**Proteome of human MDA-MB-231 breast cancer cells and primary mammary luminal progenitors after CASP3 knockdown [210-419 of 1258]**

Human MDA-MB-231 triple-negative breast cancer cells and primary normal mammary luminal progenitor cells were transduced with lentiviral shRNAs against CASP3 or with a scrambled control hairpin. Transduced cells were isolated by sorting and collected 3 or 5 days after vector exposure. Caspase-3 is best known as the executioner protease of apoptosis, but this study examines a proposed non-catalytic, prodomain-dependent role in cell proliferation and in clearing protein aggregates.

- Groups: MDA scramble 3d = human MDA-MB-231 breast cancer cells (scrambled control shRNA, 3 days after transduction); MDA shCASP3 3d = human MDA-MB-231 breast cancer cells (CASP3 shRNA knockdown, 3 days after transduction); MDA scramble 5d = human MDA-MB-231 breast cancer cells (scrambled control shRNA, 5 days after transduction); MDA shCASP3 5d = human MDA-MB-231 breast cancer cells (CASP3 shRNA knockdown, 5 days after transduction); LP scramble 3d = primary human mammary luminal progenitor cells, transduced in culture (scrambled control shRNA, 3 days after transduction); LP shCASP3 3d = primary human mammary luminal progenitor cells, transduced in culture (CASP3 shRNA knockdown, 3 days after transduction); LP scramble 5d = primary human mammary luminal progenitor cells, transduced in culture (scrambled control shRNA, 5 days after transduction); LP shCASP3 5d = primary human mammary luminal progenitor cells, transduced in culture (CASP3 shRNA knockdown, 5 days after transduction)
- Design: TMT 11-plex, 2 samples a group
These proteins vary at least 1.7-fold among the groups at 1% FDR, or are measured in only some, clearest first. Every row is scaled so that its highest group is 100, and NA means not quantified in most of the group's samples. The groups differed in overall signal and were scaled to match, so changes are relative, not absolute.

| symbol | protein | MDA scramble 3d | MDA shCASP3 3d | MDA scramble 5d | MDA shCASP3 5d | LP scramble 3d | LP shCASP3 3d | LP scramble 5d | LP shCASP3 5d |
| --- | --- | --- | --- | --- | --- | --- | --- | --- | --- |
| COMT | Catechol O-methyltransferase | 46 | 43 | 46 | 39 | 100 | 75 | 100 | 80 |
| TINAGL1 | Tubulointerstitial nephritis antigen-like | 34 | 30 | 30 | 47 | 57 | 59 | 60 | 100 |
| NES | Nestin | 38 | 36 | 40 | 47 | 100 | 83 | 99 | 70 |
| CTTN | Src substrate cortactin | 40 | 44 | 38 | 55 | 90 | 96 | 87 | 100 |
| ALCAM | CD166 antigen | 89 | 78 | 100 | 61 | 44 | 42 | 41 | 41 |
| ANXA2 | Annexin A2 | 48 | 48 | 51 | 45 | 100 | 83 | 100 | 91 |
| PIR | Pirin | 34 | 36 | 31 | 41 | 68 | 73 | 66 | 100 |
| LLGL2 | LLGL scribble cell polarity complex component 2 | 32 | 31 | 30 | 37 | 84 | 85 | 81 | 100 |
| DNAJB2 | DnaJ homolog subfamily B member 2 | 38 | 36 | 45 | 55 | 91 | 100 | 89 | 100 |
| FGD4 | FYVE, RhoGEF and PH domain-containing protein 4 | 40 | 36 | 34 | 43 | 96 | 80 | 100 | 76 |
| DSG2 | Desmoglein-2 | 44 | 41 | 45 | 52 | 96 | 79 | 100 | 80 |
| TNKS1BP1 | 182 kDa tankyrase-1-binding protein | 47 | 47 | 48 | 59 | 98 | 100 | 98 | 99 |
| DSC2 | Desmocollin-2 | 34 | 33 | 36 | 41 | 96 | 81 | 100 | 72 |
| CORO2A | Coronin-2A | 42 | 39 | 44 | 52 | 71 | 77 | 70 | 100 |
| USF1 | Upstream stimulatory factor 1 | 84 | 100 | 82 | 94 | 45 | 27 | 37 | 47 |
| CD74 | HLA class II histocompatibility antigen gamma chain | 100 | 96 | 74 | 61 | 37 | 44 | 41 | 47 |
| DGKA | Diacylglycerol kinase alpha | 40 | 38 | 39 | 44 | 100 | 76 | 100 | 83 |
| BAG2 | BAG family molecular chaperone regulator 2 | 82 | 85 | 100 | 79 | 43 | 45 | 44 | 45 |
| ACTR10 | Actin-related protein 10 | 49 | 51 | 51 | 43 | 100 | 88 | 93 | 78 |
| FMNL1 | Formin-like protein 1 | 100 | 87 | 95 | 82 | 38 | 45 | 40 | 48 |
| VWA5A | von Willebrand factor A domain-containing protein 5A | 34 | 30 | 30 | 42 | 94 | 100 | 93 | 96 |
| DPY30 | Protein dpy-30 homolog | 85 | 100 | 38 | 62 | 21 | 23 | 22 | 32 |
| TP53 | Cellular tumor antigen p53 | 89 | 100 | 86 | 94 | 36 | 40 | 38 | 40 |
| RALB | Ras-related protein Ral-B | 41 | 38 | 45 | 43 | 92 | 99 | 92 | 100 |
| CRYBG2 | Beta/gamma crystallin domain-containing protein 2 | 39 | 34 | 34 | 50 | 85 | 79 | 82 | 100 |
| TFAM | Transcription factor A, mitochondrial | 77 | 87 | 97 | 100 | 42 | 46 | 38 | 51 |
| RAB11FIP1 | Rab11 family-interacting protein 1 | 41 | 51 | 43 | 54 | 78 | 100 | 77 | 94 |
| RRBP1 | Ribosome-binding protein 1 | 43 | 40 | 27 | 49 | 98 | 82 | 100 | 86 |
| EPS8L2 | Epidermal growth factor receptor kinase substrate 8-like protein 2 | 37 | 42 | 42 | 44 | 99 | 72 | 100 | 65 |
| IKBIP | Inhibitor of nuclear factor kappa-B kinase-interacting protein | 93 | 100 | 80 | 80 | 39 | 39 | 40 | 42 |
| ADA | Adenosine deaminase | 42 | 37 | 48 | 46 | 100 | 51 | 100 | 49 |
| FAM114A1 | Protein NOXP20 | 51 | 54 | 67 | 45 | 100 | 68 | 100 | 72 |
| ALDOC | Fructose-bisphosphate aldolase C | 48 | 49 | 53 | 49 | 94 | 100 | 92 | 95 |
| LGALS1 | Galectin-1 | 41 | 45 | 46 | 38 | 95 | 60 | 100 | 55 |
| CST4 | Cystatin-S | 56 | 59 | 100 | 53 | 30 | 32 | 28 | 32 |
| ANK3 | Ankyrin-3 | 42 | 38 | 39 | 53 | 72 | 96 | 70 | 100 |
| P4HA2 | Prolyl 4-hydroxylase subunit alpha-2 | 31 | 30 | 34 | 36 | 97 | 77 | 100 | 73 |
| MARCKSL1 | MARCKS-related protein | 36 | 38 | 44 | 45 | 99 | 94 | 97 | 100 |
| GPATCH8 | G patch domain-containing protein 8 | 82 | 85 | 79 | 100 | 44 | 46 | 45 | 53 |
| SYAP1 | Synapse-associated protein 1 | 47 | 44 | 52 | 53 | 99 | 72 | 100 | 69 |
| KLC3 | Kinesin light chain 3 | 44 | 42 | 44 | 48 | 95 | 100 | 97 | 91 |
| LDHA | L-lactate dehydrogenase A chain | 58 | 53 | 59 | 41 | 100 | 63 | 100 | 60 |
| RFTN1 | Raftlin | 99 | 88 | 100 | 76 | 41 | 47 | 41 | 48 |
| CDV3 | Protein CDV3 homolog | 43 | 49 | 45 | 63 | 98 | 100 | 99 | 87 |
| RALA | Ras-related protein Ral-A | 46 | 47 | 58 | 53 | 99 | 99 | 100 | 99 |
| CSPG4 | Chondroitin sulfate proteoglycan 4 | 87 | 88 | 100 | 84 | 37 | 46 | 36 | 50 |
| CAVIN2 | Caveolae-associated protein 2 | 84 | 100 | 61 | 91 | 31 | 29 | 28 | 33 |
| DAP | Death-associated protein 1 | 90 | 81 | 97 | 100 | 40 | 50 | 36 | 57 |
| GSDME | Gasdermin-E | 76 | 74 | 100 | 64 | 40 | 39 | 40 | 38 |
| APOL2 | Apolipoprotein L2 | 34 | 30 | 33 | 51 | 96 | 85 | 100 | 93 |
| STAP2 | Signal-transducing adaptor protein 2 | 42 | 39 | 49 | 40 | 92 | 100 | 92 | 97 |
| LPCAT2 | Lysophosphatidylcholine acyltransferase 2 | 22 | 21 | 20 | 26 | 87 | 51 | 100 | 64 |
| PLCD1 | 1-phosphatidylinositol 4,5-bisphosphate phosphodiesterase delta-1 | 36 | 33 | 40 | 41 | 100 | 80 | 98 | 91 |
| RECQL | ATP-dependent DNA helicase Q1 | 41 | 39 | 38 | 47 | 100 | 83 | 100 | 77 |
| PTDSS2 | Phosphatidylserine synthase 2 | 37 | 33 | 31 | 40 | 32 | 100 | 33 | 38 |
| PIAS2 | E3 SUMO-protein ligase PIAS2 | 42 | 41 | 100 | 30 | 36 | 33 | 38 | 30 |
| ENO3 | Beta-enolase | 85 | 100 | 82 | 57 | 32 | 51 | 27 | 53 |
| PLEKHA7 | Pleckstrin homology domain-containing family A member 7 | 49 | 48 | 43 | 67 | 82 | 92 | 82 | 100 |
| ALDH2 | Aldehyde dehydrogenase, mitochondrial | 76 | 76 | 100 | 65 | 41 | 50 | 40 | 47 |
| TOMM34 | Mitochondrial import receptor subunit TOM34 | 82 | 87 | 100 | 79 | 46 | 40 | 41 | 43 |
| C6orf132 | Uncharacterized protein C6orf132 | 35 | 34 | 33 | 47 | 74 | 80 | 74 | 100 |
| DNM3 | Dynamin-3 | 76 | 74 | 100 | 52 | 42 | 38 | 42 | 35 |
| FHL1 | Four and a half LIM domains protein 1 | 71 | 81 | 100 | 70 | 25 | 32 | 22 | 31 |
| ADGRE5 | Adhesion G protein-coupled receptor E5 | 88 | 100 | 82 | 78 | 41 | 41 | 41 | 41 |
| ASAH1 | Acid ceramidase | 43 | 41 | 35 | 27 | 98 | 81 | 96 | 100 |
| CHMP4A | Charged multivesicular body protein 4a | 48 | 48 | 42 | 58 | 95 | 93 | 92 | 100 |
| DPYSL3 | Dihydropyrimidinase-related protein 3 | 38 | 37 | 37 | 45 | 71 | 82 | 73 | 100 |
| SEPTIN8 | Septin-8 | 36 | 35 | 44 | 42 | 100 | 83 | 97 | 94 |
| BCAT1 | Branched-chain-amino-acid aminotransferase, cytosolic | 77 | 79 | 100 | 78 | 39 | 40 | 44 | 40 |
| B4GALT1 | Beta-1,4-galactosyltransferase 1 | 53 | 50 | 43 | 50 | 98 | 87 | 100 | 89 |
| PLEKHG3 | Pleckstrin homology domain-containing family G member 3 | 46 | 47 | 40 | 55 | 100 | 76 | 100 | 81 |
| FAM3C | Protein FAM3C | 49 | 49 | 55 | 40 | 96 | 60 | 100 | 68 |
| PBK | Lymphokine-activated killer T-cell-originated protein kinase | 96 | 100 | 59 | 70 | 57 | 43 | 56 | 45 |
| HMGN4 | High mobility group nucleosome-binding domain-containing protein 4 | 73 | 88 | 69 | 100 | 44 | 47 | 38 | 58 |
| NF2 | Merlin | 37 | 34 | 35 | 48 | 99 | 76 | 100 | 72 |
| SH2D4A | SH2 domain-containing protein 4A | 46 | 46 | 45 | 54 | 98 | 81 | 100 | 80 |
| EZR | Ezrin | 48 | 52 | 48 | 57 | 100 | 82 | 97 | 82 |
| TMOD3 | Tropomodulin-3 | 46 | 50 | 48 | 49 | 100 | 74 | 100 | 76 |
| PDLIM1 | PDZ and LIM domain protein 1 | 47 | 48 | 67 | 52 | 100 | 72 | 99 | 89 |
| ANTXR2 | Anthrax toxin receptor 2 | 92 | 71 | 100 | 75 | 38 | 54 | 38 | 55 |
| TGM2 | Protein-glutamine gamma-glutamyltransferase 2 | 62 | 57 | 61 | 45 | 100 | 68 | 99 | 69 |
| RPS6KA1 | Ribosomal protein S6 kinase alpha-1 | 46 | 48 | 45 | 41 | 100 | 70 | 96 | 68 |
| P4HB | Protein disulfide-isomerase | 48 | 50 | 51 | 46 | 100 | 83 | 94 | 89 |
| PDXDC1 | Pyridoxal-dependent decarboxylase domain-containing protein 1 | 49 | 48 | 49 | 49 | 100 | 78 | 99 | 83 |
| GAK | Cyclin-G-associated kinase | 51 | 50 | 46 | 54 | 97 | 97 | 96 | 100 |
| FSTL3 | Follistatin-related protein 3 | 45 | 41 | 40 | 75 | 90 | 100 | 88 | 91 |
| CAPN1 | Calpain-1 catalytic subunit | 50 | 49 | 54 | 55 | 100 | 89 | 100 | 93 |
| CDA | Cytidine deaminase | 37 | 37 | 40 | 34 | 100 | 84 | 97 | 83 |
| CDH1 | Cadherin-1 | 48 | 43 | 44 | 54 | 99 | 82 | 100 | 95 |
| IMUP | Immortalization up-regulated protein | 83 | 100 | 90 | 56 | 24 | 30 | 25 | 45 |
| S100A13 | Protein S100-A13 | 49 | 52 | 59 | 42 | 100 | 66 | 100 | 62 |
| CTNND1 | Catenin delta-1 | 45 | 48 | 50 | 50 | 100 | 77 | 95 | 89 |
| MCU | Calcium uniporter protein, mitochondrial | 59 | 56 | 75 | 37 | 99 | 69 | 100 | 75 |
| INPP4B | Inositol polyphosphate 4-phosphatase type II | 40 | 37 | 41 | 46 | 98 | 78 | 100 | 93 |
| ICAM1 | Intercellular adhesion molecule 1 | 100 | 95 | 95 | 90 | 47 | 81 | 49 | 79 |
| RAP1GAP2 | Rap1 GTPase-activating protein 2 | 41 | 40 | 40 | 54 | 100 | 94 | 100 | 87 |
| DHRS7 | Dehydrogenase/reductase SDR family member 7 | 44 | 39 | 46 | 43 | 87 | 81 | 100 | 82 |
| TIMP3 | Metalloproteinase inhibitor 3 | 61 | 48 | 100 | 48 | 31 | 35 | 32 | 37 |
| VPS4B | Vacuolar protein sorting-associated protein 4B | 48 | 52 | 50 | 48 | 98 | 79 | 100 | 75 |
| TMEM94 | Transmembrane protein 94 | 19 | 22 | 27 | 26 | 100 | 66 | 96 | 58 |
| RBMS3 | RNA-binding motif, single-stranded-interacting protein 3 | 76 | 69 | 100 | 77 | 34 | 40 | 35 | 37 |
| CLIC3 | Chloride intracellular channel protein 3 | 42 | 47 | 36 | 48 | 100 | 57 | 99 | 86 |
| ARFGAP3 | ADP-ribosylation factor GTPase-activating protein 3 | 50 | 58 | 51 | 77 | 95 | 95 | 93 | 100 |
| CA3 | Carbonic anhydrase 3 | 33 | 29 | 33 | 38 | 94 | 82 | 88 | 100 |
| ANXA5 | Annexin A5 | 83 | 88 | 100 | 61 | 49 | 44 | 45 | 45 |
| H3C15 | Histone H3.2 | 80 | 100 | 57 | 43 | 28 | 48 | 25 | 42 |
| ACSS3 | Acyl-CoA synthetase short-chain family member 3, mitochondrial | 97 | 99 | 100 | 81 | 43 | 57 | 42 | 55 |
| NEBL | Nebulette | 32 | 27 | 30 | 35 | 96 | 83 | 100 | 89 |
| FAM83H | Protein FAM83H | 36 | 32 | 38 | 55 | 99 | 94 | 100 | 85 |
| RPL26L1 | Ribosomal protein uL24-like | 62 | 75 | 51 | 100 | 33 | 45 | 35 | 48 |
| SPC25 | Kinetochore protein Spc25 | 86 | 100 | 53 | 72 | 49 | 41 | 48 | 45 |
| PARP4 | Protein mono-ADP-ribosyltransferase PARP4 | 50 | 47 | 51 | 50 | 99 | 85 | 100 | 86 |
| CHMP2B | Charged multivesicular body protein 2b | 47 | 53 | 52 | 69 | 100 | 97 | 96 | 96 |
| ARRB1 | Beta-arrestin-1 | 95 | 93 | 100 | 64 | 40 | 55 | 38 | 53 |
| TJP1 | Tight junction protein 1 | 48 | 48 | 49 | 55 | 100 | 81 | 98 | 82 |
| PLEK2 | Pleckstrin-2 | 37 | 31 | 31 | 41 | 100 | 74 | 100 | 60 |
| IDI1 | Isopentenyl-diphosphate Delta-isomerase 1 | 57 | 59 | 76 | 46 | 94 | 50 | 100 | 43 |
| PDLIM4 | PDZ and LIM domain protein 4 | 52 | 53 | 54 | 62 | 99 | 97 | 100 | 94 |
| GAA | Lysosomal alpha-glucosidase | 45 | 45 | 48 | 47 | 59 | 88 | 61 | 100 |
| UBE2D1 | Ubiquitin-conjugating enzyme E2 D1 | 64 | 49 | 81 | 39 | 100 | 58 | 99 | 53 |
| STARD10 | START domain-containing protein 10 | 41 | 38 | 40 | 47 | 69 | 83 | 72 | 100 |
| FCGRT | IgG receptor FcRn large subunit p51 | 62 | 54 | 100 | 39 | 44 | 33 | 46 | 40 |
| ABRACL | Costars family protein ABRACL | 41 | 44 | 42 | 25 | 96 | 62 | 100 | 60 |
| GPSM2 | G-protein-signaling modulator 2 | 50 | 48 | 45 | 61 | 44 | 100 | 38 | 35 |
| NPC1 | NPC intracellular cholesterol transporter 1 | 96 | 100 | 63 | 53 | 40 | 38 | 39 | 36 |
| DBNL | Drebrin-like protein | 49 | 52 | 48 | 54 | 89 | 92 | 86 | 100 |
| THYN1 | Thymocyte nuclear protein 1 | 81 | 88 | 73 | 100 | 45 | 54 | 44 | 59 |
| KIAA1671 | Uncharacterized protein KIAA1671 | 53 | 52 | 52 | 65 | 99 | 97 | 100 | 92 |
| TMSB15B | Thymosin beta-15B | 25 | 24 | 32 | 41 | 100 | 61 | 100 | 65 |
| CLTA | Clathrin light chain A | 82 | 88 | 88 | 100 | 48 | 61 | 49 | 55 |
| IL5RA | Interleukin-5 receptor subunit alpha | 100 | 98 | 38 | 82 | 34 | 49 | 63 | 47 |
| PAGE5 | P antigen family member 5 | 76 | 73 | 100 | 96 | 36 | 41 | 41 | 44 |
| BPGM | Bisphosphoglycerate mutase | 40 | 38 | 40 | 50 | 97 | 93 | 97 | 100 |
| CDC37L1 | Hsp90 co-chaperone Cdc37-like 1 | 41 | 43 | 55 | 58 | 98 | 91 | 100 | 90 |
| NAP1L1 | Nucleosome assembly protein 1-like 1 | 90 | 100 | 86 | 79 | 50 | 45 | 50 | 44 |
| EGFR | Epidermal growth factor receptor | 90 | 58 | 100 | 57 | 41 | 43 | 47 | 42 |
| H2BC14 | Histone H2B type 1-M | 41 | 52 | 51 | 69 | 91 | 100 | 86 | 92 |
| H1-4 | Histone H1.4 | 60 | 65 | 63 | 100 | 37 | 45 | 35 | 50 |
| SCARB2 | Lysosome membrane protein 2 | 37 | 32 | 50 | 30 | 95 | 68 | 100 | 73 |
| CRIM1 | Cysteine-rich motor neuron 1 protein | 73 | 70 | 100 | 81 | 43 | 42 | 45 | 44 |
| EIF1AX | Eukaryotic translation initiation factor 1A, X-chromosomal | 52 | 56 | 54 | 62 | 100 | 90 | 97 | 83 |
| HMGA1 | High mobility group protein HMG-I/HMG-Y | 75 | 82 | 100 | 65 | 41 | 39 | 40 | 39 |
| ASAP1 | Arf-GAP with SH3 domain, ANK repeat and PH domain-containing protein 1 | 70 | 75 | 100 | 75 | 51 | 55 | 51 | 44 |
| MYH9 | Myosin-9 | 52 | 55 | 52 | 51 | 100 | 82 | 97 | 83 |
| S100A11 | Protein S100-A11 | 54 | 57 | 59 | 41 | 98 | 79 | 100 | 84 |
| MSN | Moesin | 83 | 86 | 100 | 71 | 58 | 50 | 53 | 51 |
| PTGFRN | Prostaglandin F2 receptor negative regulator | 39 | 34 | 39 | 46 | 79 | 80 | 78 | 100 |
| OARD1 | ADP-ribose glycohydrolase OARD1 | 89 | 100 | 87 | 84 | 45 | 51 | 48 | 55 |
| CPA4 | Carboxypeptidase A4 | 45 | 40 | 47 | 42 | 99 | 68 | 100 | 70 |
| NIBAN1 | Protein Niban 1 | 100 | 92 | 97 | 82 | 49 | 59 | 50 | 57 |
| TSTD1 | Thiosulfate:glutathione sulfurtransferase | 49 | 50 | 47 | 54 | 76 | 100 | 75 | 100 |
| PPIC | Peptidyl-prolyl cis-trans isomerase C | 42 | 51 | 48 | 40 | 98 | 89 | 86 | 100 |
| FNBP1L | Formin-binding protein 1-like | 50 | 51 | 45 | 67 | 81 | 95 | 79 | 100 |
| CRELD2 | Protein disulfide isomerase CRELD2 | 48 | 44 | 51 | 59 | 100 | 100 | 99 | 98 |
| TIMM44 | Mitochondrial import inner membrane translocase subunit TIM44 | 82 | 87 | 90 | 100 | 49 | 53 | 46 | 55 |
| TCEA3 | Transcription elongation factor A protein 3 | 86 | 100 | 58 | 62 | 26 | 29 | 24 | 24 |
| CST3 | Cystatin-C | 68 | 63 | 100 | 69 | 57 | 37 | 61 | 38 |
| ANXA6 | Annexin A6 | 87 | 91 | 100 | 77 | 41 | 43 | 40 | 53 |
| SLC44A2 | Choline transporter-like protein 2 | 44 | 41 | 41 | 47 | 93 | 65 | 100 | 66 |
| C19orf53 | Leydig cell tumor 10 kDa protein homolog | 57 | 64 | 50 | 100 | 43 | 43 | 38 | 46 |
| NCK2 | Cytoplasmic protein NCK2 | 45 | 45 | 49 | 54 | 100 | 90 | 100 | 89 |
| ACAA1 | 3-ketoacyl-CoA thiolase, peroxisomal | 53 | 53 | 45 | 52 | 93 | 90 | 93 | 100 |
| SH3GL1 | Endophilin-A2 | 48 | 51 | 51 | 51 | 100 | 90 | 100 | 94 |
| DSTN | Destrin | 55 | 60 | 58 | 48 | 100 | 72 | 97 | 73 |
| CPNE2 | Copine-2 | 45 | 40 | 47 | 58 | 100 | 78 | 90 | 76 |
| HOOK1 | Protein Hook homolog 1 | 43 | 43 | 41 | 73 | 80 | 99 | 81 | 100 |
| IQGAP1 | Ras GTPase-activating-like protein IQGAP1 | 55 | 55 | 72 | 49 | 100 | 78 | 94 | 79 |
| DLGAP5 | Disks large-associated protein 5 | 100 | 98 | 68 | 80 | 42 | 40 | 42 | 42 |
| FTL | Ferritin light chain | 79 | 77 | 100 | 57 | 48 | 71 | 49 | 53 |
| MTCL1 | Microtubule cross-linking factor 1 | 81 | 92 | 81 | 100 | 50 | 54 | 49 | 56 |
| ANKLE2 | Ankyrin repeat and LEM domain-containing protein 2 | 53 | 53 | 48 | 65 | 94 | 100 | 99 | 96 |
| PFN2 | Profilin-2 | 48 | 45 | 63 | 47 | 100 | 77 | 96 | 79 |
| LIMK2 | LIM domain kinase 2 | 43 | 41 | 42 | 55 | 91 | 91 | 89 | 100 |
| HSBP1 | Heat shock factor-binding protein 1 | 28 | 31 | 44 | 26 | 88 | 39 | 100 | 40 |
| ACTG1 | Actin, cytoplasmic 2 | 38 | 38 | 34 | 35 | 94 | 96 | 100 | 68 |
| CUTC | Copper homeostasis protein cutC homolog | 96 | 100 | 93 | 90 | 45 | 62 | 38 | 57 |
| ITGAV | Integrin alpha-V | 54 | 52 | 57 | 50 | 90 | 76 | 92 | 100 |
| H2AJ | Histone H2A.J | 31 | 38 | 41 | 37 | 62 | 55 | 45 | 100 |
| ANXA3 | Annexin A3 | 53 | 57 | 48 | 48 | 95 | 90 | 92 | 100 |
| ACTC1 | Actin, alpha cardiac muscle 1 | 49 | 51 | 54 | 47 | 100 | 78 | 99 | 80 |
| KCTD12 | BTB/POZ domain-containing protein KCTD12 | 84 | 72 | 100 | 71 | 43 | 49 | 45 | 48 |
| GYG1 | Glycogenin-1 | 44 | 40 | 48 | 60 | 75 | 99 | 79 | 100 |
| STT3A | Dolichyl-diphosphooligosaccharide--protein glycosyltransferase subunit STT3A | 36 | 32 | 52 | 45 | 88 | 75 | 100 | 78 |
| TRERF1 | Transcriptional-regulating factor 1 | 87 | 100 | 78 | 85 | 46 | 38 | 53 | 46 |
| MCM4 | DNA replication licensing factor MCM4 | 80 | 100 | 44 | 95 | 85 | 75 | 85 | 70 |
| CTNNBIP1 | Beta-catenin-interacting protein 1 | 40 | 40 | 49 | 52 | 97 | 76 | 100 | 76 |
| RIOK1 | Serine/threonine-protein kinase RIO1 | 77 | 84 | 77 | 100 | 45 | 53 | 49 | 54 |
| ESRP2 | Epithelial splicing regulatory protein 2 | 47 | 40 | 42 | 67 | 94 | 100 | 94 | 96 |
| FKBP9 | Peptidyl-prolyl cis-trans isomerase FKBP9 | 50 | 52 | 48 | 63 | 100 | 89 | 98 | 98 |
| RBM47 | RNA-binding protein 47 | 39 | 38 | 35 | 46 | 89 | 100 | 92 | 94 |
| PACSIN3 | Protein kinase C and casein kinase substrate in neurons protein 3 | 53 | 53 | 47 | 57 | 97 | 89 | 100 | 84 |
| PYCR2 | Pyrroline-5-carboxylate reductase 2 | 90 | 98 | 100 | 88 | 55 | 50 | 49 | 56 |
| ZWINT | Outer kinetochore KNL1 complex subunit ZWINT | 74 | 68 | 53 | 100 | 38 | 59 | 45 | 62 |
| PYGB | Glycogen phosphorylase, brain form | 55 | 56 | 59 | 49 | 94 | 100 | 91 | 88 |
| ASL | Argininosuccinate lyase | 48 | 44 | 54 | 51 | 98 | 92 | 100 | 93 |
| CAMK1D | Calcium/calmodulin-dependent protein kinase type 1D | 90 | 91 | 100 | 71 | 48 | 44 | 45 | 46 |
| PAPSS2 | Bifunctional 3'-phosphoadenosine 5'-phosphosulfate synthase 2 | 100 | 97 | 88 | 90 | 50 | 56 | 52 | 58 |
| CALB2 | Calretinin | 39 | 42 | 75 | 41 | 97 | 100 | 98 | 76 |
| ASNS | Asparagine synthetase [glutamine-hydrolyzing] | 75 | 73 | 100 | 69 | 50 | 49 | 50 | 43 |
| CNN2 | Calponin-2 | 42 | 49 | 43 | 55 | 100 | 75 | 97 | 74 |
| UBFD1 | Ubiquitin domain-containing protein UBFD1 | 49 | 53 | 55 | 68 | 100 | 87 | 99 | 94 |
| EEF2 | Elongation factor 2 | 57 | 62 | 54 | 47 | 99 | 71 | 100 | 60 |
| CRIP1 | Cysteine-rich protein 1 | 33 | 29 | 34 | 50 | 93 | 91 | 88 | 100 |
| ERLIN2 | Erlin-2 | 55 | 50 | 60 | 58 | 98 | 93 | 100 | 100 |
| MUC5B | Mucin-5B | 43 | 40 | 43 | 53 | 44 | 71 | 37 | 100 |
| GSTK1 | Glutathione S-transferase kappa 1 | 51 | 52 | 45 | 45 | 95 | 94 | 100 | 98 |
| CSTB | Cystatin-B | 45 | 45 | 53 | 52 | 75 | 82 | 72 | 100 |
| CTSB | Cathepsin B | 49 | 50 | 50 | 46 | 75 | 85 | 75 | 100 |
| PHF3 | PHD finger protein 3 | 61 | 67 | 60 | 100 | 42 | 47 | 43 | 51 |
| PMM2 | Phosphomannomutase 2 | 62 | 57 | 63 | 50 | 100 | 79 | 98 | 75 |